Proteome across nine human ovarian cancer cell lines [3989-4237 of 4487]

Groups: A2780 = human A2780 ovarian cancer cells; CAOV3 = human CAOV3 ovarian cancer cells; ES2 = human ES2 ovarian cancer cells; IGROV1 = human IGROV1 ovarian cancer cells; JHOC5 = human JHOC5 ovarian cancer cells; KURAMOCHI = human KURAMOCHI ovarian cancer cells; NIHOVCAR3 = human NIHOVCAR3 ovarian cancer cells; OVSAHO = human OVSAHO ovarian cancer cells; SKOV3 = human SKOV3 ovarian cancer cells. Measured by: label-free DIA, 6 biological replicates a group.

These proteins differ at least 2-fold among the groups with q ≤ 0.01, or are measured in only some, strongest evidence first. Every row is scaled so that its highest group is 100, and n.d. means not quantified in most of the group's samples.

Gene	Accession	Protein name	A2780	CAOV3	ES2	IGROV1	JHOC5	KURAMOCHI	NIHOVCAR3	OVSAHO	SKOV3
NOG	Q13253	Noggin	81	n.d.	27	68	n.d.	n.d.	100	n.d.	n.d.
PDZD11	Q5EBL8	PDZ domain-containing protein 11	45	53	92	n.d.	100	36	42	57	67
NRP1	O14786	Neuropilin-1	n.d.	50	81	29	32	n.d.	n.d.	n.d.	100
LAMTOR5	O43504	Ragulator complex protein LAMTOR5	63	56	50	56	100	63	74	95	45
BNIP1	Q12981	Vesicle transport protein SEC20	47	100	53	36	66	46	38	61	49
RBBP5	Q15291	Retinoblastoma-binding protein 5	88	74	89	67	86	79	100	63	46
WIZ	O95785	Protein Wiz	99	72	81	100	38	61	65	62	77
PPP1R3D	O95685	Protein phosphatase 1 regulatory subunit 3D	66	100	n.d.	42	86	96	90	n.d.	62
CLN5	O75503	Bis(monoacylglycero)phosphate synthase CLN5	47	45	n.d.	54	46	97	71	100	50
MINDY3	Q9H8M7	Ubiquitin carboxyl-terminal hydrolase MINDY-3	46	100	57	36	54	71	n.d.	n.d.	67
MPV17L2	Q567V2	Mpv17-like protein 2	50	88	84	56	68	n.d.	100	81	31
SNX15	Q9NRS6	Sorting nexin-15	n.d.	90	59	n.d.	17	n.d.	n.d.	n.d.	100
MRPL33	O75394	Large ribosomal subunit protein bL33m	78	85	81	86	93	92	100	84	34
WDR26	Q9H7D7	WD repeat-containing protein 26	76	99	66	68	80	92	100	48	61
GOLT1B	Q9Y3E0	Vesicle transport protein GOT1B	54	68	81	49	100	63	41	76	79
ZMIZ2	Q8NF64	Zinc finger MIZ domain-containing protein 2	n.d.	38	45	43	44	31	56	100	38
PLPP2	O43688	Phospholipid phosphatase 2	n.d.	91	46	n.d.	57	n.d.	44	n.d.	100
ATG13	O75143	Autophagy-related protein 13	50	49	44	34	53	46	58	100	30
PALD1	Q9ULE6	Paladin	100	n.d.	n.d.	35	n.d.	65	n.d.	89	n.d.
RAB35	Q15286	Ras-related protein Rab-35	77	85	81	56	100	48	74	49	74
ASDURF	L0R819	ASNSD1 upstream open reading frame protein	88	30	57	61	35	100	73	61	42
RALGPS2	Q86X27	Ras-specific guanine nucleotide-releasing factor RalGPS2	66	29	n.d.	n.d.	100	n.d.	n.d.	n.d.	77
PPP1R11	O60927	E3 ubiquitin-protein ligase PPP1R11	n.d.	42	35	35	56	100	43	80	68
SPRYD7	Q5W111	SPRY domain-containing protein 7	57	64	100	42	52	58	n.d.	n.d.	53
BRD2	P25440	Bromodomain-containing protein 2	99	81	83	98	44	n.d.	100	66	46
RBM5	P52756	RNA-binding protein 5	90	45	63	67	40	55	100	57	45
RASSF7	Q02833	Ras association domain-containing protein 7	n.d.	45	n.d.	63	100	n.d.	n.d.	28	55
CHPF2	Q9P2E5	Chondroitin sulfate glucuronyltransferase	100	n.d.	n.d.	21	n.d.	31	n.d.	53	n.d.
AVL9	Q8NBF6	Late secretory pathway protein AVL9 homolog	87	97	100	67	47	n.d.	63	n.d.	n.d.
SLC15A4	Q8N697	Solute carrier family 15 member 4	65	66	n.d.	41	100	n.d.	n.d.	30	85
CRBN	Q96SW2	Protein cereblon	80	100	19	33	36	56	n.d.	67	58
RABEP1	Q15276	Rab GTPase-binding effector protein 1	76	55	87	69	32	100	n.d.	53	51
PUS7L	Q9H0K6	Pseudouridylate synthase PUS7L	n.d.	n.d.	100	39	37	n.d.	66	44	n.d.
C1GALT1	Q9NS00	Glycoprotein-N-acetylgalactosamine 3-beta-galactosyltransferase 1	54	n.d.	100	66	60	39	n.d.	n.d.	n.d.
MEX3A	A1L020	RNA-binding protein MEX3A	n.d.	n.d.	n.d.	38	n.d.	n.d.	100	n.d.	n.d.
TWNK	Q96RR1	Twinkle mtDNA helicase	n.d.	26	24	35	n.d.	100	78	74	n.d.
TRAM2	Q15035	Translocating chain-associated membrane protein 2	n.d.	29	49	n.d.	n.d.	n.d.	n.d.	n.d.	100
MOCOS	Q96EN8	Molybdenum cofactor sulfurase	n.d.	84	100	n.d.	n.d.	n.d.	n.d.	n.d.	42
TRAPPC6B	Q86SZ2	Trafficking protein particle complex subunit 6B	79	79	100	71	83	50	87	27	53
MICU2	Q8IYU8	Calcium uptake protein 2, mitochondrial	66	46	59	92	53	34	52	100	52
IFRD1	O00458	Interferon-related developmental regulator 1	49	52	59	72	70	57	100	42	36
TGS1	Q96RS0	Trimethylguanosine synthase	85	n.d.	67	54	60	35	100	34	n.d.
DDX28	Q9NUL7	Probable ATP-dependent RNA helicase DDX28	83	46	54	100	85	35	32	46	97
TBK1	Q9UHD2	Serine/threonine-protein kinase TBK1	100	54	56	86	66	95	40	66	81
VPS13C	Q709C8	Intermembrane lipid transfer protein VPS13C	47	100	64	94	65	57	62	84	86
UBXN6	Q9BZV1	UBX domain-containing protein 6	47	n.d.	77	35	n.d.	84	95	74	100
RRAS	P10301	Ras-related protein R-Ras	41	65	n.d.	27	76	100	74	41	47
PREPL	Q4J6C6	Prolyl endopeptidase-like	52	53	91	49	71	90	58	57	100
SUZ12	Q15022	Polycomb protein SUZ12	95	n.d.	75	100	93	n.d.	69	48	n.d.
GMPR	P36959	GMP reductase 1	n.d.	49	n.d.	n.d.	39	100	n.d.	n.d.	n.d.
MTMR10	Q9NXD2	Myotubularin-related protein 10	23	97	33	77	69	80	64	n.d.	100
POP5	Q969H6	Ribonuclease P/MRP protein subunit POP5	n.d.	71	100	62	83	64	88	n.d.	38
ELOVL7	A1L3X0	Very long chain fatty acid elongase 7	n.d.	71	n.d.	50	90	n.d.	46	n.d.	100
TANC1	Q9C0D5	Protein TANC1	n.d.	88	34	54	40	100	57	n.d.	57
SEC61G	P60059	Protein transport protein Sec61 subunit gamma	37	79	43	61	52	100	53	81	20
MED27	Q6P2C8	Mediator of RNA polymerase II transcription subunit 27	58	40	52	48	65	37	100	35	35
BMI1	P35226	Polycomb complex protein BMI-1	100	n.d.	88	57	38	n.d.	n.d.	74	48
THEMIS2	Q5TEJ8	Protein THEMIS2	n.d.	n.d.	n.d.	n.d.	n.d.	n.d.	35	100	n.d.
XPC	Q01831	DNA repair protein complementing XP-C cells	54	n.d.	29	100	35	n.d.	n.d.	31	n.d.
MGLL	Q99685	Monoglyceride lipase	n.d.	n.d.	57	n.d.	36	n.d.	n.d.	n.d.	100
TRPC4AP	Q8TEL6	Short transient receptor potential channel 4-associated protein	n.d.	n.d.	57	32	51	51	n.d.	100	21
OSTC	Q9NRP0	Oligosaccharyltransferase complex subunit OSTC	60	63	52	81	68	100	59	45	94
DDX52	Q9Y2R4	Probable ATP-dependent RNA helicase DDX52	72	52	77	100	85	45	67	56	54
TTC27	Q6P3X3	Tetratricopeptide repeat protein 27	100	29	83	37	89	46	71	27	55
MT-ND4	P03905	NADH-ubiquinone oxidoreductase chain 4	94	43	n.d.	n.d.	42	78	54	100	n.d.
NDC1	Q9BTX1	Nucleoporin NDC1	80	100	72	90	75	65	74	79	46
NUDT11	Q96G61	Diphosphoinositol polyphosphate phosphohydrolase 3-beta	n.d.	43	100	n.d.	n.d.	n.d.	n.d.	n.d.	35
HOXB4	P17483	Homeobox protein Hox-B4	n.d.	47	25	100	n.d.	n.d.	n.d.	n.d.	n.d.
URB2	Q14146	Unhealthy ribosome biogenesis protein 2 homolog	63	54	99	100	50	44	85	51	45
METTL2B/METTL2A	Q6P1Q9	tRNA N(3)-cytidine methyltransferase METTL2B	59	59	76	67	35	n.d.	100	77	49
DHX40	Q8IX18	Probable ATP-dependent RNA helicase DHX40	62	49	57	63	100	42	80	n.d.	60
MRRF	Q96E11	Ribosome-recycling factor, mitochondrial	36	100	40	60	58	62	47	24	82
HACE1	Q8IYU2	E3 ubiquitin-protein ligase HACE1	100	n.d.	n.d.	33	n.d.	50	n.d.	n.d.	44
AAR2	Q9Y312	Protein AAR2 homolog	43	n.d.	71	70	82	36	80	100	n.d.
TBC1D2	Q9BYX2	TBC1 domain family member 2A	n.d.	68	62	n.d.	93	n.d.	61	43	100
RPS24	P62847	Small ribosomal subunit protein eS24	85	45	100	75	83	71	73	70	74
VPS37B	Q9H9H4	Vacuolar protein sorting-associated protein 37B	34	76	96	58	79	63	64	n.d.	100
SERPINF1	P36955	Pigment epithelium-derived factor	76	64	n.d.	33	23	61	100	n.d.	67
VPS51	Q9UID3	Vacuolar protein sorting-associated protein 51 homolog	59	100	83	55	60	83	62	83	33
ROCK1	Q13464	Rho-associated protein kinase 1	100	78	60	25	66	70	85	86	95
BLTP3A	Q6BDS2	Bridge-like lipid transfer protein family member 3A	100	43	36	47	69	56	59	70	74
TRAF6	Q9Y4K3	TNF receptor-associated factor 6	n.d.	n.d.	27	n.d.	34	78	49	29	100
XIAP	P98170	E3 ubiquitin-protein ligase XIAP	87	60	71	63	100	44	86	93	47
TMEM41A	Q96HV5	Transmembrane protein 41A	66	100	66	38	63	42	75	51	n.d.
PLRG1	O43660	Pleiotropic regulator 1	69	71	100	65	92	50	69	97	68
GAB2	Q9UQC2	GRB2-associated-binding protein 2	n.d.	50	n.d.	55	n.d.	49	100	n.d.	n.d.
CENPB	P07199	Major centromere autoantigen B	35	46	100	35	58	36	n.d.	55	48
ATRN	O75882	Attractin	66	43	37	60	27	n.d.	61	72	100
RPUSD2	Q8IZ73	Pseudouridylate synthase RPUSD2	95	48	65	91	43	38	100	61	78
PCIF1	Q9H4Z3	mRNA (2'-O-methyladenosine-N(6)-)-methyltransferase	n.d.	38	43	64	69	100	47	77	n.d.
QRSL1	Q9H0R6	Glutamyl-tRNA(Gln) amidotransferase subunit A, mitochondrial	50	42	62	100	99	81	56	57	65
PPWD1	Q96BP3	Peptidylprolyl isomerase domain and WD repeat-containing protein 1	100	66	71	73	66	84	59	33	68
SMIM20	Q8N5G0	Small integral membrane protein 20	100	n.d.	n.d.	70	71	53	46	66	31
CDK7	P50613	Cyclin-dependent kinase 7	74	n.d.	94	71	58	45	100	66	92
DYNC2LI1	Q8TCX1	Cytoplasmic dynein 2 light intermediate chain 1	n.d.	n.d.	100	33	77	54	60	30	n.d.
NOP10	Q9NPE3	H/ACA ribonucleoprotein complex subunit 3	58	47	67	70	41	55	48	100	39
DPY19L1	Q2PZI1	Protein C-mannosyl-transferase DPY19L1	63	91	85	100	70	45	n.d.	n.d.	65
RNASET2	O00584	Ribonuclease T2	n.d.	71	n.d.	100	38	67	45	88	69
RICTOR	Q6R327	Rapamycin-insensitive companion of mTOR	n.d.	54	39	n.d.	29	100	80	47	62
ANXA8/ANXA8L1	P13928	Annexin A8	n.d.	100	n.d.	n.d.	45	n.d.	n.d.	n.d.	36
CENPF	P49454	Centromere protein F	30	n.d.	34	47	38	57	57	100	23
WDR13	Q9H1Z4	WD repeat-containing protein 13	n.d.	75	30	55	47	57	n.d.	99	100
DNAJC1	Q96KC8	DnaJ homolog subfamily C member 1	62	100	n.d.	84	42	n.d.	n.d.	41	73
PTPN9	P43378	Tyrosine-protein phosphatase non-receptor type 9	47	49	100	42	67	36	n.d.	52	70
NDUFA7	O95182	NADH dehydrogenase [ubiquinone] 1 alpha subcomplex subunit 7	100	59	51	49	89	n.d.	46	77	52
NOL3	O60936	Nucleolar protein 3	n.d.	100	92	77	46	86	88	n.d.	46
GGACT	Q9BVM4	Gamma-glutamylaminecyclotransferase	n.d.	n.d.	n.d.	100	39	52	n.d.	49	45
SNUPN	O95149	Snurportin-1	55	60	78	100	41	n.d.	n.d.	55	57
LCLAT1	Q6UWP7	Lysocardiolipin acyltransferase 1	46	40	56	76	41	62	76	100	62
ZNHIT2	Q9UHR6	Zinc finger HIT domain-containing protein 2	77	n.d.	100	64	89	50	65	59	43
RHOB	P62745	Rho-related GTP-binding protein RhoB	n.d.	47	n.d.	70	100	64	90	n.d.	85
NELFB	Q8WX92	Negative elongation factor B	71	82	71	80	49	65	100	68	72
TIMELESS	Q9UNS1	Protein timeless homolog	100	25	66	41	48	n.d.	79	28	34
RNF7	Q9UBF6	RING-box protein 2	58	40	57	64	100	83	55	66	72
CBLB	Q13191	E3 ubiquitin-protein ligase CBL-B	83	n.d.	64	100	63	30	72	87	n.d.
INTS1	Q8N201	Integrator complex subunit 1	98	51	81	100	65	67	95	69	48
ACAD11	Q709F0	Acyl-CoA dehydrogenase family member 11	54	n.d.	n.d.	100	31	n.d.	65	65	n.d.
ANK2	Q01484	Ankyrin-2	n.d.	n.d.	n.d.	n.d.	35	84	100	n.d.	n.d.
NFKB1	P19838	Nuclear factor NF-kappa-B p105 subunit	81	45	52	62	100	62	56	62	59
ZNF318	Q5VUA4	Zinc finger protein 318	100	64	n.d.	75	30	n.d.	n.d.	82	40
HMBS	P08397	Porphobilinogen deaminase	57	n.d.	55	100	44	53	n.d.	40	39
FLAD1	Q8NFF5	FAD synthase	71	47	44	48	66	100	86	63	n.d.
SBNO1	A3KN83	Protein strawberry notch homolog 1	100	54	54	41	47	57	60	n.d.	50
SLC25A19	Q9HC21	Mitochondrial thiamine pyrophosphate carrier	55	82	n.d.	28	40	33	62	100	n.d.
ATAT1	Q5SQI0	Alpha-tubulin N-acetyltransferase 1	38	100	n.d.	52	n.d.	60	70	92	n.d.
PTPRF	P10586	Receptor-type tyrosine-protein phosphatase F	n.d.	87	67	43	45	100	48	74	59
PINX1	Q96BK5	PIN2/TERF1-interacting telomerase inhibitor 1	95	36	41	71	100	n.d.	29	n.d.	n.d.
SARDH	Q9UL12	Sarcosine dehydrogenase, mitochondrial	41	n.d.	n.d.	n.d.	n.d.	100	41	n.d.	n.d.
CLMN	Q96JQ2	Calmin	n.d.	48	52	n.d.	69	n.d.	100	46	n.d.
STRA6	Q9BX79	Receptor for retinol uptake STRA6	n.d.	n.d.	n.d.	n.d.	n.d.	100	n.d.	44	n.d.
TRAPPC12	Q8WVT3	Trafficking protein particle complex subunit 12	88	32	48	100	42	n.d.	75	79	50
MT2A	P02795	Metallothionein-2	n.d.	36	82	n.d.	100	n.d.	n.d.	n.d.	34
HIRIP3	Q9BW71	HIRA-interacting protein 3	n.d.	29	74	100	92	n.d.	n.d.	n.d.	n.d.
CHTOP	Q9Y3Y2	Chromatin target of PRMT1 protein	61	40	46	100	67	99	57	43	61
IMP4	Q96G21	U3 small nucleolar ribonucleoprotein protein IMP4	76	69	88	100	67	35	84	78	49
URB1	O60287	Nucleolar pre-ribosomal-associated protein 1	59	40	80	100	44	42	96	46	n.d.
SZRD1	Q7Z422	SUZ RNA-binding domain-containing	n.d.	52	100	43	75	94	n.d.	76	98
CKS2	P33552	Cyclin-dependent kinases regulatory subunit 2	49	n.d.	86	68	n.d.	n.d.	27	100	n.d.
ETS1	P14921	Protein C-ets-1	n.d.	n.d.	35	n.d.	100	n.d.	n.d.	n.d.	n.d.
REEP6	Q96HR9	Receptor expression-enhancing protein 6	42	100	n.d.	46	n.d.	n.d.	n.d.	35	37
LMO7	Q8WWI1	LIM domain only protein 7	n.d.	100	45	37	39	94	57	77	51
UTP6	Q9NYH9	U3 small nucleolar RNA-associated protein 6 homolog	100	48	100	93	78	82	83	67	55
STX17	P56962	Syntaxin-17	89	88	n.d.	52	93	100	83	49	76
CRYM	Q14894	Ketimine reductase mu-crystallin	n.d.	n.d.	n.d.	100	51	n.d.	n.d.	n.d.	n.d.
NDUFS6	O75380	NADH dehydrogenase [ubiquinone] iron-sulfur protein 6, mitochondrial	68	65	78	71	100	47	65	76	63
YIF1A	O95070	Protein YIF1A	61	81	81	70	88	76	44	89	100
UNC13D	Q70J99	Protein unc-13 homolog D	n.d.	40	n.d.	n.d.	100	n.d.	n.d.	n.d.	n.d.
HEATR3	Q7Z4Q2	HEAT repeat-containing protein 3	100	41	57	40	66	36	40	33	58
ANKLE2	Q86XL3	Ankyrin repeat and LEM domain-containing protein 2	64	100	63	69	82	29	n.d.	58	81
FOLR1	P15328	Folate receptor alpha	n.d.	n.d.	n.d.	49	n.d.	n.d.	n.d.	100	n.d.
SLIT3	O75094	Slit homolog 3 protein	n.d.	n.d.	n.d.	n.d.	23	100	n.d.	n.d.	n.d.
PDHX	O00330	Pyruvate dehydrogenase protein X component, mitochondrial	88	45	57	76	78	100	76	73	65
MED12	Q93074	Mediator of RNA polymerase II transcription subunit 12	n.d.	50	69	27	42	41	100	n.d.	27
ATRX	P46100	Transcriptional regulator ATRX	68	n.d.	58	100	54	n.d.	87	80	42
TBC1D4	O60343	TBC1 domain family member 4	99	n.d.	100	n.d.	32	n.d.	n.d.	n.d.	n.d.
EIF1AD	Q8N9N8	Probable RNA-binding protein EIF1AD	82	41	100	52	63	58	63	69	67
DHX57	Q6P158	Putative ATP-dependent RNA helicase DHX57	71	59	88	81	46	62	100	49	74
ARRB2	P32121	Beta-arrestin-2	70	65	97	79	41	100	67	59	38
GRPEL2	Q8TAA5	GrpE protein homolog 2, mitochondrial	63	56	43	36	38	n.d.	n.d.	100	n.d.
FAT1	Q14517	Protocadherin Fat 1	49	n.d.	n.d.	26	40	n.d.	n.d.	n.d.	100
MTERF3	Q96E29	Transcription termination factor 3, mitochondrial	41	80	100	62	70	77	81	70	54
MBLAC2	Q68D91	Acyl-coenzyme A thioesterase MBLAC2	48	n.d.	63	n.d.	50	35	n.d.	100	35
DHX34	Q14147	Probable ATP-dependent RNA helicase DHX34	54	n.d.	24	74	100	n.d.	n.d.	53	n.d.
SETD1A	O15047	Histone-lysine N-methyltransferase SETD1A	96	100	47	87	53	87	56	38	73
UBE2E2	Q96LR5	Ubiquitin-conjugating enzyme E2 E2	77	51	n.d.	100	n.d.	98	58	n.d.	42
DAB2	P98082	Disabled homolog 2	n.d.	n.d.	92	n.d.	n.d.	100	n.d.	n.d.	35
TRADD	Q15628	Tumor necrosis factor receptor type 1-associated DEATH domain protein	n.d.	71	n.d.	n.d.	56	n.d.	46	n.d.	100
DHRS11	Q6UWP2	Dehydrogenase/reductase SDR family member 11	51	60	n.d.	43	24	n.d.	n.d.	80	100
TRIM38	O00635	E3 ubiquitin-protein ligase TRIM38	n.d.	50	48	33	n.d.	100	70	69	36
MAP3K9	P80192	Mitogen-activated protein kinase kinase kinase 9	74	100	80	n.d.	54	n.d.	69	n.d.	26
CDIPT	O14735	CDP-diacylglycerol--inositol 3-phosphatidyltransferase	40	97	n.d.	57	58	100	n.d.	72	83
HS1BP3	Q53T59	HCLS1-binding protein 3	65	63	38	100	86	51	34	53	79
OMA1	Q96E52	Metalloendopeptidase OMA1, mitochondrial	n.d.	n.d.	n.d.	n.d.	73	100	31	n.d.	n.d.
MTMR1	Q13613	Phosphatidylinositol-3-phosphate phosphatase MTMR1	38	n.d.	57	51	86	28	100	n.d.	n.d.
LYSMD1	Q96S90	LysM and putative peptidoglycan-binding domain-containing protein 1	100	n.d.	n.d.	35	n.d.	61	n.d.	n.d.	n.d.
MRPL4	Q9BYD3	Large ribosomal subunit protein uL4m	55	73	50	81	84	100	53	97	50
TUBAL3/TUBA4A/TUBA1C/…	A6NHL2	Tubulin alpha chain-like 3	44	60	64	82	80	94	44	50	100
DENND2A	Q9ULE3	DENN domain-containing protein 2A	69	36	91	98	100	81	67	75	52
RMND5A	Q9H871	E3 ubiquitin-protein transferase RMND5A	100	46	n.d.	29	47	40	n.d.	n.d.	28
EHMT2	Q96KQ7	Histone-lysine N-methyltransferase EHMT2	81	47	50	100	n.d.	88	95	51	49
ACTR10	Q9NZ32	Actin-related protein 10	26	100	71	48	38	45	93	90	79
ZC3H13	Q5T200	Zinc finger CCCH domain-containing protein 13	99	n.d.	100	68	94	50	72	n.d.	39
CHEK2	O96017	Serine/threonine-protein kinase Chk2	60	100	35	n.d.	n.d.	69	58	n.d.	n.d.
MANBA	O00462	Beta-mannosidase	100	36	n.d.	48	n.d.	70	50	42	n.d.
ZNF24	P17028	Zinc finger protein 24	100	n.d.	47	73	88	n.d.	n.d.	74	36
PRMT7	Q9NVM4	Protein arginine N-methyltransferase 7	n.d.	n.d.	100	77	57	n.d.	n.d.	25	n.d.
HAUS4	Q9H6D7	HAUS augmin-like complex subunit 4	96	54	88	100	82	65	73	76	39
NKAPL	Q5M9Q1	NKAP-like protein	n.d.	100	n.d.	n.d.	26	n.d.	n.d.	n.d.	n.d.
RDH10	Q8IZV5	Retinol dehydrogenase 10	100	60	48	63	56	76	41	56	n.d.
MACC1	Q6ZN28	Metastasis-associated in colon cancer protein 1	n.d.	47	n.d.	n.d.	n.d.	n.d.	100	n.d.	n.d.
AP3S2	P59780	AP-3 complex subunit sigma-2	85	n.d.	n.d.	100	n.d.	36	n.d.	n.d.	n.d.
TMA7	Q9Y2S6	Translation machinery-associated protein 7	51	n.d.	34	61	n.d.	n.d.	100	42	n.d.
PRKAG2	Q9UGJ0	5'-AMP-activated protein kinase subunit gamma-2	n.d.	56	100	n.d.	92	30	40	n.d.	n.d.
PTER	Q96BW5	N-acetyltaurine hydrolase	84	61	100	40	33	68	n.d.	n.d.	57
PLIN2	Q99541	Perilipin-2	53	39	60	n.d.	100	n.d.	n.d.	n.d.	n.d.
CCDC59	Q9P031	Thyroid transcription factor 1-associated protein 26	100	39	73	97	54	n.d.	41	39	54
SNF8	Q96H20	Vacuolar-sorting protein SNF8	100	41	64	66	64	78	52	46	82
ATPAF2	Q8N5M1	ATP synthase mitochondrial F1 complex assembly factor 2	n.d.	n.d.	n.d.	94	52	100	79	48	n.d.
AGA	P20933	N(4)-(beta-N-acetylglucosaminyl)-L-asparaginase	n.d.	46	n.d.	n.d.	100	60	71	n.d.	51
KIFAP3	Q92845	Kinesin-associated protein 3	38	39	n.d.	n.d.	64	63	91	100	50
FMC1	Q96HJ9	Protein FMC1 homolog	64	70	72	75	72	83	100	78	49
ABAT	P80404	4-aminobutyrate aminotransferase, mitochondrial	n.d.	n.d.	n.d.	60	n.d.	100	n.d.	46	n.d.
NSMCE4A	Q9NXX6	Non-structural maintenance of chromosomes element 4 homolog A	67	77	77	100	59	54	27	48	49
PRTFDC1	Q9NRG1	Phosphoribosyltransferase domain-containing protein 1	n.d.	100	n.d.	n.d.	n.d.	78	60	38	n.d.
KAT7	O95251	Histone acetyltransferase KAT7	58	100	43	63	52	33	34	60	30
OTUD7B	Q6GQQ9	OTU domain-containing protein 7B	57	n.d.	88	100	41	94	56	60	40
PDE6D	O43924	Retinal rod rhodopsin-sensitive cGMP 3',5'-cyclic phosphodiesterase subunit delta	54	42	70	55	59	100	n.d.	48	79
BPTF	Q12830	Nucleosome-remodeling factor subunit BPTF	95	60	59	57	39	51	100	61	43
CBX2	Q14781	Chromobox protein homolog 2	100	n.d.	54	67	n.d.	44	n.d.	55	n.d.
ERCC5	P28715	DNA excision repair protein ERCC-5	n.d.	31	96	57	55	n.d.	n.d.	100	30
AURKA	O14965	Aurora kinase A	52	n.d.	79	69	73	27	100	57	60
NEMF	O60524	Ribosome quality control complex subunit NEMF	100	n.d.	72	82	51	43	75	66	49
SNX8	Q9Y5X2	Sorting nexin-8	50	n.d.	42	54	100	46	52	45	35
CLGN	O14967	Calmegin	n.d.	33	n.d.	n.d.	n.d.	100	n.d.	n.d.	n.d.
STAG2	Q8N3U4	Cohesin subunit SA-2	88	57	57	61	56	46	100	61	59
GEMIN4	P57678	Gem-associated protein 4	84	33	81	73	51	100	60	70	55
GTF2E1	P29083	General transcription factor IIE subunit 1	94	n.d.	56	74	93	54	100	44	53
CRY1	Q16526	Cryptochrome-1	51	100	n.d.	74	n.d.	39	60	75	n.d.
COX15	Q7KZN9	Heme A synthase COX15	69	69	49	28	36	35	94	100	n.d.
SHROOM3	Q8TF72	Protein Shroom3	51	31	81	88	45	100	47	45	80
ZNF687	Q8N1G0	Zinc finger protein 687	100	57	38	53	n.d.	84	63	76	n.d.
CRTC1	Q6UUV9	CREB-regulated transcription coactivator 1	n.d.	45	n.d.	n.d.	n.d.	n.d.	n.d.	100	n.d.
MBIP	Q9NS73	MAP3K12-binding inhibitory protein 1	54	43	100	79	65	81	82	51	47
GLT8D1	Q68CQ7	Glycosyltransferase 8 domain-containing protein 1	69	54	60	62	35	66	37	100	73
SPARC	P09486	SPARC	98	21	33	n.d.	85	100	n.d.	n.d.	46
EXOSC5	Q9NQT4	Exosome complex component RRP46	82	61	100	96	77	47	57	65	47
LYN	P07948	Tyrosine-protein kinase Lyn	86	69	n.d.	70	100	n.d.	39	n.d.	61
GTF3C3	Q9Y5Q9	General transcription factor 3C polypeptide 3	83	52	80	100	52	54	80	48	64
TRIM26	Q12899	Tripartite motif-containing protein 26	45	100	80	68	93	44	100	55	97
KTI12	Q96EK9	Protein KTI12 homolog	n.d.	54	100	45	74	31	48	48	48
VANGL1	Q8TAA9	Vang-like protein 1	78	77	84	62	70	35	74	63	100
DHX37	Q8IY37	Probable ATP-dependent RNA helicase DHX37	89	57	84	100	85	40	53	56	62
GPAT4	Q86UL3	Glycerol-3-phosphate acyltransferase 4	39	n.d.	49	100	57	43	44	n.d.	50
AHCYL2	Q96HN2	Adenosylhomocysteinase 3	n.d.	42	n.d.	32	n.d.	100	n.d.	32	32
MINK1	Q8N4C8	Misshapen-like kinase 1	53	73	63	68	56	100	65	49	54
SH3BGRL2	Q9UJC5	SH3 domain-binding glutamic acid-rich-like protein 2	n.d.	100	n.d.	n.d.	n.d.	68	42	n.d.	n.d.
RGS20	O76081	Regulator of G-protein signaling 20	n.d.	n.d.	46	n.d.	100	n.d.	39	n.d.	n.d.
CEP250	Q9BV73	Centrosome-associated protein CEP250	n.d.	68	n.d.	n.d.	42	100	40	30	n.d.
DTL	Q9NZJ0	Denticleless protein homolog	100	n.d.	77	80	99	41	n.d.	47	n.d.
CGNL1	Q0VF96	Cingulin-like protein 1	n.d.	n.d.	n.d.	37	n.d.	n.d.	n.d.	n.d.	100
BCL7C	Q8WUZ0	B-cell CLL/lymphoma 7 protein family member C	n.d.	n.d.	41	37	n.d.	100	n.d.	81	30
ZBTB8OS	Q8IWT0	Protein archease	100	n.d.	n.d.	28	98	57	n.d.	100	n.d.
TMEM147	Q9BVK8	BOS complex subunit TMEM147	36	100	68	50	53	56	67	89	99
LRRC14	Q15048	Leucine-rich repeat-containing protein 14	n.d.	n.d.	n.d.	n.d.	49	100	n.d.	73	n.d.
DGAT1	O75907	Diacylglycerol O-acyltransferase 1	100	63	n.d.	52	59	81	n.d.	83	50
HEATR5B	Q9P2D3	HEAT repeat-containing protein 5B	48	100	72	65	48	57	63	55	48
ZHX1	Q9UKY1	Zinc fingers and homeoboxes protein 1	n.d.	n.d.	44	34	33	100	39	n.d.	n.d.
COG7	P83436	Conserved oligomeric Golgi complex subunit 7	50	54	57	51	49	100	36	46	51
GDPD5	Q8WTR4	Glycerophosphodiester phosphodiesterase domain-containing protein 5	n.d.	n.d.	n.d.	n.d.	n.d.	100	44	n.d.	n.d.